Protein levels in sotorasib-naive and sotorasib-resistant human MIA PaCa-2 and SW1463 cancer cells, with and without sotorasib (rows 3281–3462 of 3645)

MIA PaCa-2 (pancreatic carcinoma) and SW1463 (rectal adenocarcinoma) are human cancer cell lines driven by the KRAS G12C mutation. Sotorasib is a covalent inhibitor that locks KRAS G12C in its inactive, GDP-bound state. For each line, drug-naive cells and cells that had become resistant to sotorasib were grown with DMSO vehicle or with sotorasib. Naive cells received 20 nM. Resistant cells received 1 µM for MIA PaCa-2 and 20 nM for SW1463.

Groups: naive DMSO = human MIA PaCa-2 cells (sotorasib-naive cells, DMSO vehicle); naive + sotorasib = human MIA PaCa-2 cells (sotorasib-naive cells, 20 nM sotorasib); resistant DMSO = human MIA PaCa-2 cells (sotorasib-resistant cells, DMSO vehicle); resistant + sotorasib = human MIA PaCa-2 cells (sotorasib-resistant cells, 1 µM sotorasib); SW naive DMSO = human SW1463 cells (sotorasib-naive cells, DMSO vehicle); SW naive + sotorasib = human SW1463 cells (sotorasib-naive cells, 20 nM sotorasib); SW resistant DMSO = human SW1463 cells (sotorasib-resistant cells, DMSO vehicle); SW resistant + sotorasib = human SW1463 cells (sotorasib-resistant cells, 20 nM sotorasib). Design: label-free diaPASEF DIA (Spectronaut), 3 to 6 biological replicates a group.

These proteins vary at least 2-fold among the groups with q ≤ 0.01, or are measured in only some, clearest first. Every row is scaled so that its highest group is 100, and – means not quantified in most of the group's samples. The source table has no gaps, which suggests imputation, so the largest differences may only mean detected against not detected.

gene,protein_id,name,naive DMSO,naive + sotorasib,resistant DMSO,resistant + sotorasib,SW naive DMSO,SW naive + sotorasib,SW resistant DMSO,SW resistant + sotorasib
LPIN3,Q9BQK8,Phosphatidate phosphatase LPIN3,45,73,42,74,93,88,100,92
ALDH6A1,Q02252,"Methylmalonate-semialdehyde/malonate-semialdehyde dehydrogenase [acylating], mitochondrial",37,70,37,94,67,100,57,66
WDR35,Q9P2L0,WD repeat-containing protein 35,71,93,64,100,52,50,43,45
PRIM1,P49642,DNA primase small subunit,100,62,85,41,94,52,82,84
PGM3,O95394,Phosphoacetylglucosamine mutase,37,53,37,58,92,100,90,83
CRK,P46108,Adapter molecule crk,74,100,67,100,49,45,41,44
TRPC4AP,Q8TEL6,Short transient receptor potential channel 4-associated protein,43,51,41,46,79,76,87,100
HEATR5B,Q9P2D3,HEAT repeat-containing protein 5B,48,69,43,61,98,73,94,100
YY1,P25490,Transcriptional repressor protein YY1,62,61,61,49,86,100,64,71
NAMPT,P43490,Nicotinamide phosphoribosyltransferase,100,85,60,55,72,50,56,67
H2BC12L,P57053,Histone H2B type F-S,92,60,100,45,48,51,36,52
GXYLT1,Q4G148,Glucoside xylosyltransferase 1,51,45,53,63,98,82,100,92
PIKFYVE,Q9Y2I7,1-phosphatidylinositol 3-phosphate 5-kinase,76,100,74,77,54,55,50,53
NPEPL1,Q8NDH3,Probable aminopeptidase NPEPL1,39,100,37,81,39,35,40,46
NEPRO,Q6NW34,Nucleolus and neural progenitor protein,88,80,100,76,53,37,52,48
NAGPA,Q9UK23,N-acetylglucosamine-1-phosphodiester alpha-N-acetylglucosaminidase,38,46,41,56,67,87,100,81
RBM34,P42696,RNA-binding protein 34,100,89,88,88,45,37,51,43
ABHD16A,O95870,Phosphatidylserine lipase ABHD16A,37,58,41,71,75,69,100,88
NPM1,P06748,Nucleophosmin,100,69,97,68,39,55,40,45
DRAP1,Q14919,Dr1-associated corepressor,100,71,96,56,59,39,59,62
TACC1,O75410,Transforming acidic coiled-coil-containing protein 1,83,59,100,71,42,52,57,38
NAF1,Q96HR8,H/ACA ribonucleoprotein complex non-core subunit NAF1,83,50,100,41,54,39,43,41
PUM3,Q15397,Pumilio homolog 3,94,66,100,52,51,35,54,52
SAR1A,Q9NR31,Small COPII coat GTPase SAR1A,89,99,90,100,59,50,45,66
ZNF121,P58317,Zinc finger protein 121,64,44,100,46,42,36,34,39
SEC23A,Q15436,Protein transport protein Sec23A,70,99,64,100,53,65,49,57
ZER1,Q7Z7L7,Protein zer-1 homolog,49,100,43,84,47,41,39,51
ZNF460,Q14592,Zinc finger protein 460,73,54,100,64,42,39,38,38
A0A590UK80,A0A590UK80,RRM domain-containing protein,89,63,100,59,47,44,47,43
UPP1,Q16831,Uridine phosphorylase 1,56,48,60,46,91,66,87,100
AJUBA,Q96IF1,LIM domain-containing protein ajuba,75,48,50,48,54,74,98,100
EIF4A1,P60842,Eukaryotic initiation factor 4A-I,100,88,97,73,55,53,50,52
WTAP,Q15007,Pre-mRNA-splicing regulator WTAP,96,54,100,53,42,58,45,37
BMS1,Q14692,Ribosome biogenesis protein BMS1 homolog,100,94,93,85,45,39,48,47
NUP62,P37198,Nuclear pore glycoprotein p62,100,69,97,76,50,53,51,41
CHEK1,O14757,Serine/threonine-protein kinase Chk1,81,37,72,38,100,40,82,85
TIPIN,Q9BVW5,TIMELESS-interacting protein,89,48,100,40,48,51,50,42
KNL1,Q8NG31,Outer kinetochore KNL1 complex subunit KNL1,100,45,97,53,50,52,45,52
CD2AP,Q9Y5K6,CD2-associated protein,36,43,41,42,61,100,74,63
NFKB2,Q00653,Nuclear factor NF-kappa-B p100 subunit,40,47,48,46,54,53,100,94
CCDC93,Q567U6,Coiled-coil domain-containing protein 93,40,45,40,59,100,68,82,89
TBC1D8B,Q0IIM8,TBC1 domain family member 8B,49,53,52,61,84,83,72,100
ATP5PO,P48047,"ATP synthase peripheral stalk subunit OSCP, mitochondrial",78,68,82,100,38,40,37,52
LNPEP,Q9UIQ6,Leucyl-cystinyl aminopeptidase,54,58,49,61,75,100,72,80
PWP1,Q13610,Periodic tryptophan protein 1 homolog,93,69,100,75,42,57,41,35
OSBPL7,Q9BZF2,Oxysterol-binding protein-related protein 7,63,46,60,48,100,73,77,84
NDUFAF4,Q9P032,NADH dehydrogenase [ubiquinone] 1 alpha subcomplex assembly factor 4,88,67,100,72,42,43,39,38
MACROH2A1,O75367,Core histone macro-H2A.1,51,43,48,44,78,100,72,91
CROT,Q9UKG9,Peroxisomal carnitine O-octanoyltransferase,41,63,42,100,81,56,68,77
NOL11,Q9H8H0,Nucleolar protein 11,100,56,88,54,48,42,43,43
NARS2,Q96I59,Asparaginyl-tRNA synthetase,51,47,46,50,100,85,79,97
CENATAC,Q86UT8,Centrosomal AT-AC splicing factor,87,73,100,94,55,37,48,59
TDP1,Q9NUW8,Tyrosyl-DNA phosphodiesterase 1,48,52,49,48,100,62,74,83
CNNM3,Q8NE01,Metal transporter CNNM3,61,47,67,45,85,100,73,88
SETD9,Q8NE22,SET domain-containing protein 9,56,81,71,100,45,39,46,65
DDX50,Q9BQ39,ATP-dependent RNA helicase DDX50,100,65,90,56,42,39,43,40
RPS16,P62249,Small ribosomal subunit protein uS9,100,88,95,71,52,51,47,50
CADPS,Q9ULU8,Calcium-dependent secretion activator 1,64,36,57,43,62,48,53,100
ERG28,Q9UKR5,Ergosterol biosynthetic protein 28 homolog,53,56,43,91,100,74,71,85
WBP4,O75554,WW domain-binding protein 4,38,38,44,44,58,100,75,72
ATP5ME,P56385,"ATP synthase F(0) complex subunit e, mitochondrial",85,74,89,100,40,42,51,43
THOC6,Q86W42,THO complex subunit 6,100,81,99,98,52,53,46,47
DNAJA1,P31689,DnaJ homolog subfamily A member 1,90,65,100,58,51,46,51,53
PHC2,Q8IXK0,Polyhomeotic-like protein 2,72,48,66,44,86,76,100,87
SEPTIN8,Q92599,Septin-8,45,59,50,62,88,86,97,100
PRPSAP2,O60256,Phosphoribosyl pyrophosphate synthase-associated protein 2,81,100,75,93,57,59,50,52
RNF2,Q99496,E3 ubiquitin-protein ligase RING2,95,70,100,68,43,47,60,52
EXOSC2,Q13868,Exosome complex component RRP4,100,55,91,51,46,57,51,49
SF3A3,Q12874,Splicing factor 3A subunit 3,100,61,84,61,61,49,48,51
MTUS1,Q9ULD2,Microtubule-associated tumor suppressor 1,57,37,52,47,100,77,90,60
TCF7L2,Q9NQB0,Transcription factor 7-like 2,70,40,53,46,88,100,87,76
CASP10,Q92851,Caspase-10,51,65,49,62,98,73,87,100
RAB6C,Q9H0N0,Ras-related protein Rab-6C,52,41,53,51,79,100,76,81
ETFDH,Q16134,"Electron transfer flavoprotein-ubiquinone oxidoreductase, mitochondrial",46,69,40,100,65,60,47,55
RPLP2,P05387,Large ribosomal subunit protein P2,100,93,99,79,45,90,52,43
MPHOSPH10,O00566,U3 small nucleolar ribonucleoprotein protein MPP10,100,50,96,49,39,42,41,40
ANKLE2,Q86XL3,Ankyrin repeat and LEM domain-containing protein 2,98,75,100,72,49,43,53,50
BICRA,Q9NZM4,BRD4-interacting chromatin-remodeling complex-associated protein,93,64,100,73,45,44,46,36
UQCC1,Q9NVA1,Ubiquinol-cytochrome c reductase complex assembly factor 1,50,56,47,48,100,72,71,84
HNRNPC,B4DY08,Heterogeneous nuclear ribonucleoprotein C,100,76,92,89,43,71,44,43
ZHX1,Q9UKY1,Zinc fingers and homeoboxes protein 1,51,58,42,50,75,79,100,65
SARS2,Q9NP81,"Serine--tRNA ligase, mitochondrial",44,41,40,46,64,100,76,67
IREB2,P48200,Iron-responsive element-binding protein 2,47,57,50,57,60,60,72,100
CUEDC2,Q9H467,CUE domain-containing protein 2,73,82,100,66,39,42,58,36
RANBP2,P49792,E3 SUMO-protein ligase RanBP2,96,64,100,66,51,54,49,46
TRAF5,O00463,TNF receptor-associated factor 5,43,53,56,56,98,79,97,100
WDR75,Q8IWA0,WD repeat-containing protein 75,100,56,92,52,43,41,42,41
RNF121,Q9H920,E3 ubiquitin ligase RNF121,78,82,97,100,36,38,45,52
ERLIN2,O94905,Erlin-2,55,64,60,100,45,45,49,50
CDC45,O75419,Cell division control protein 45 homolog,100,39,97,38,55,52,51,49
PHLDA1,Q8WV24,Pleckstrin homology-like domain family A member 1,79,91,100,67,38,53,56,44
FBL,P22087,rRNA 2'-O-methyltransferase fibrillarin,100,72,97,75,47,50,44,51
EXOSC8,Q96B26,Exosome complex component RRP43,94,45,100,45,59,71,62,52
MFAP1,P55081,Microfibrillar-associated protein 1,100,63,78,65,44,41,39,42
U2SURP,O15042,U2 snRNP-associated SURP motif-containing protein,100,60,90,62,46,47,40,45
PPP2R5A,Q15172,Serine/threonine-protein phosphatase 2A 56 kDa regulatory subunit alpha isoform,41,64,40,55,100,82,71,80
PTK7,Q13308,Inactive tyrosine-protein kinase 7,48,100,54,96,74,78,53,63
YBX1,P67809,Y-box-binding protein 1,99,71,100,47,52,49,55,41
ATAD2,Q6PL18,ATPase family AAA domain-containing protein 2,89,46,100,39,60,43,65,73
CHD9,Q3L8U1,Chromodomain-helicase-DNA-binding protein 9,100,91,97,70,51,62,48,44
PHB1,P35232,Prohibitin 1,100,71,94,81,42,49,40,40
CCDC22,O60826,Coiled-coil domain-containing protein 22,43,55,46,72,95,88,100,94
ATP8A1,Q9Y2Q0,Phospholipid-transporting ATPase IA,42,50,40,52,63,73,83,100
RPS9,P46781,Small ribosomal subunit protein uS4,98,83,100,71,44,42,42,48
REEP5,Q00765,Receptor expression-enhancing protein 5,61,75,77,100,48,82,53,46
YME1L1,Q96TA2,ATP-dependent zinc metalloprotease YME1L1,100,64,99,68,49,38,46,50
SPNS1,Q9H2V7,Protein spinster homolog 1,84,78,58,100,40,41,43,43
PCSK9,Q8NBP7,Proprotein convertase subtilisin/kexin type 9,49,43,52,47,100,70,67,69
STXBP1,P61764,Syntaxin-binding protein 1,49,65,51,100,45,38,49,51
TRMT6,Q9UJA5,tRNA (adenine(58)-N(1))-methyltransferase non-catalytic subunit TRM6,62,51,59,47,100,76,81,81
TPT1,P13693,Translationally-controlled tumor protein,66,54,54,44,99,93,100,95
TSC22D1,Q15714,TSC22 domain family protein 1,38,46,45,55,52,58,100,56
PPIE,Q9UNP9,Peptidyl-prolyl cis-trans isomerase E,89,67,100,55,42,47,48,37
NAP1L1,P55209,Nucleosome assembly protein 1-like 1,95,97,100,86,58,49,48,47
EXOSC4,Q9NPD3,Exosome complex component RRP41,100,52,90,52,48,50,50,48
RRS1,Q15050,Ribosome biogenesis regulatory protein homolog,100,75,96,61,42,47,59,52
ZBTB33,Q86T24,Transcriptional regulator Kaiso,78,59,100,69,42,41,43,40
NSMAF,Q92636,Protein FAN,41,52,43,52,100,57,81,87
SETD1A,O15047,Histone-lysine N-methyltransferase SETD1A,84,72,95,100,52,47,46,53
POMP,Q9Y244,Proteasome maturation protein,56,74,39,47,84,67,100,69
ING5,Q8WYH8,Inhibitor of growth protein 5,86,44,100,46,68,63,61,40
YTHDC2,Q9H6S0,3'-5' RNA helicase YTHDC2,79,100,71,78,46,44,45,46
BCAR1,P56945,Breast cancer anti-estrogen resistance protein 1,88,70,100,66,41,39,46,39
ATP2A2,P16615,Sarcoplasmic/endoplasmic reticulum calcium ATPase 2,61,45,51,59,90,100,80,90
PXN,A0A1B0GTU4,Paxillin,100,66,94,47,55,42,64,59
METAP1D,Q6UB28,"Methionine aminopeptidase 1D, mitochondrial",38,49,38,50,67,65,100,70
SLC3A2,P08195,Amino acid transporter heavy chain SLC3A2,94,39,79,51,66,100,78,80
RPL10A,P62906,Large ribosomal subunit protein uL1,100,80,96,71,61,49,57,59
QARS1,P47897,Glutamine--tRNA ligase,46,56,44,49,82,75,88,100
XPOT,O43592,Exportin-T,49,51,43,39,100,75,78,84
FSD1L,Q9BXM9,FSD1-like protein,44,45,43,48,96,100,63,73
RNF169,Q8NCN4,E3 ubiquitin-protein ligase RNF169,70,42,100,38,63,46,58,54
CHD5,Q8TDI0,Chromodomain-helicase-DNA-binding protein 5,100,60,65,67,37,64,50,44
SLC25A36,Q96CQ1,Solute carrier family 25 member 36,100,60,89,70,41,48,42,42
CCDC28A,Q8IWP9,Coiled-coil domain-containing protein 28A,41,87,44,83,75,93,100,60
CABLES1,Q8TDN4,CDK5 and ABL1 enzyme substrate 1,42,43,38,53,100,78,64,97
TRIM3,O75382,Tripartite motif-containing protein 3,40,70,50,83,90,100,82,86
GCN1,Q92616,Stalled ribosome sensor GCN1,48,59,48,50,100,94,99,100
TMEM177,Q53S58,Transmembrane protein 177,95,83,100,60,40,43,37,48
PLBD2,Q8NHP8,Putative phospholipase B-like 2,67,76,71,100,41,70,46,41
KLHDC4,Q8TBB5,Kelch domain-containing protein 4,58,57,56,43,83,54,100,91
HAGH,Q16775,"Hydroxyacylglutathione hydrolase, mitochondrial",41,60,45,62,84,100,98,100
NET1,Q7Z628,Neuroepithelial cell-transforming gene 1 protein,89,41,100,45,84,69,68,80
RPL23A,P62750,Large ribosomal subunit protein uL23,100,73,93,53,43,43,44,48
SP6,Q3SY56,Transcription factor Sp6,52,44,50,51,66,100,86,67
QSOX2,Q6ZRP7,Sulfhydryl oxidase 2,100,58,92,71,56,45,60,53
TPP1,O14773,Tripeptidyl-peptidase 1,44,66,44,100,63,75,73,86
THOC7,Q6I9Y2,THO complex subunit 7,91,85,100,93,49,58,54,51
UBE2L3,P68036,Ubiquitin-conjugating enzyme E2 L3,70,100,68,80,45,39,51,45
TPK1,Q9H3S4,Thiamine pyrophosphokinase 1,40,54,41,46,80,100,84,94
NCDN,Q9UBB6,Neurochondrin,83,100,74,83,51,44,53,52
H0YIV9,H0YIV9,"Glutamyl-tRNA(Gln) amidotransferase subunit C, mitochondrial",47,51,51,38,70,70,100,65
DCP1A,Q9NPI6,mRNA-decapping enzyme 1A,48,52,52,43,84,64,100,78
FBXO42,Q6P3S6,F-box only protein 42,95,88,100,73,46,45,45,45
DHX57,Q6P158,Putative ATP-dependent RNA helicase DHX57,62,100,63,78,48,46,46,45
BBX,Q8WY36,HMG box transcription factor BBX,41,50,42,49,93,67,89,100
RPS6KA5,O75582,Ribosomal protein S6 kinase alpha-5,42,51,42,53,77,85,100,99
USP43,Q70EL4,Ubiquitin carboxyl-terminal hydrolase 43,54,54,47,60,100,90,85,93
TERF2IP,Q9NYB0,Telomeric repeat-binding factor 2-interacting protein 1,100,83,90,76,44,94,51,50
POLR3E,Q9NVU0,DNA-directed RNA polymerase III subunit RPC5,62,50,61,50,93,93,100,100
CAMK2G,A0A2Q3DQE3,calcium/calmodulin-dependent protein kinase,46,62,47,64,100,85,90,95
MUS81,Q96NY9,Structure-specific endonuclease subunit MUS81,70,49,100,52,53,61,53,45
RAI14,Q9P0K7,Ankycorbin,49,55,57,66,64,82,100,88
SREK1,Q8WXA9,Splicing regulatory glutamine/lysine-rich protein 1,100,59,94,62,46,53,43,44
TBCD,Q9BTW9,Tubulin-specific chaperone D,70,96,75,100,58,53,51,47
RTF2,Q9BY42,Replication termination factor 2,78,60,79,50,100,82,96,100
BLVRB,P30043,Flavin reductase (NADPH),49,100,43,99,53,63,53,49
KCTD3,Q9Y597,BTB/POZ domain-containing protein KCTD3,70,52,69,41,68,48,100,88
SLC26A6,Q9BXS9,Solute carrier family 26 member 6,46,58,47,58,78,85,71,100
CEP131,Q9UPN4,Centrosomal protein of 131 kDa,69,73,100,74,56,44,46,43
CDR2,Q01850,Cerebellar degeneration-related protein 2,77,39,77,49,81,71,100,77
RABAC1,Q9UI14,Prenylated Rab acceptor protein 1,42,57,54,100,56,51,55,54
MKRN2,Q9H000,E3 ubiquitin-protein ligase makorin-2,56,50,45,49,96,66,100,97
ST7,E7EPD9,Suppression of tumorigenicity 7,51,46,42,48,71,64,100,90
ARID3A,Q99856,AT-rich interactive domain-containing protein 3A,65,44,100,65,45,40,40,45
ABCB6,Q9NP58,ATP-binding cassette sub-family B member 6,50,64,45,60,100,71,54,62
STUB1,Q9UNE7,E3 ubiquitin-protein ligase CHIP,47,55,50,58,69,64,100,70
RPS2,P15880,Small ribosomal subunit protein uS5,100,93,90,71,51,42,46,57
THUMPD1,Q9NXG2,THUMP domain-containing protein 1,48,70,51,56,81,100,78,89
CMIP,Q8IY22,C-Maf-inducing protein,94,76,100,76,52,50,48,65
GPX1,P07203,Glutathione peroxidase 1,44,52,49,63,70,100,71,91
TMEM168,Q9H0V1,Transmembrane protein 168,39,52,41,69,100,70,93,92